# Proteome of human BEAS-2B bronchial epithelial cells after 24 h exposure to 1 and 5 µM sodium arsenite

BEAS-2B is a non-cancerous human bronchial epithelial cell line used to study airway toxicology. The cells were treated with sodium arsenite for 24 h, and whole-cell proteins were quantified by label-free shotgun proteomics. Trivalent inorganic arsenic binds protein thiols and triggers oxidative and heat-shock-like stress responses. It is a human carcinogen that affects lung, bladder and skin.

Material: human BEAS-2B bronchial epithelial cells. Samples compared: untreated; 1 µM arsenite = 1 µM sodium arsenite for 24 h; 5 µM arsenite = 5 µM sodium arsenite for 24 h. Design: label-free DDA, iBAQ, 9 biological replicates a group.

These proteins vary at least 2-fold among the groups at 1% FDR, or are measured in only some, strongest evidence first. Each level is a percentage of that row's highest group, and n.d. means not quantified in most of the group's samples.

MT2A/MT1M/MT1G [P02795] [untreated = 26, 1 µM arsenite = 33, 5 µM arsenite = 100]
GNAI3 [P08754] [untreated = 86, 1 µM arsenite = 100, 5 µM arsenite = 26]
MKI67 [P46013] [untreated = 100, 1 µM arsenite = 88, 5 µM arsenite = 41]
DNAJB4 [Q9UDY4] [untreated = 49, 1 µM arsenite = 68, 5 µM arsenite = 100]
HUWE1 [Q7Z6Z7] [untreated = 100, 1 µM arsenite = 74, 5 µM arsenite = 48]
DNAJA1 [P31689] [untreated = 46, 1 µM arsenite = 49, 5 µM arsenite = 100]

Metallothionein peptides, which cannot be assigned to a single isoform (MT2A, MT1M, MT1G), are highest at 5 µM. The Hsp40 co-chaperones DNAJB4 and DNAJA1 also peak at 5 µM, in line with arsenite's known induction of the heat shock response. The proliferation marker Ki-67 is lower at 5 µM, suggesting slowed growth at that dose.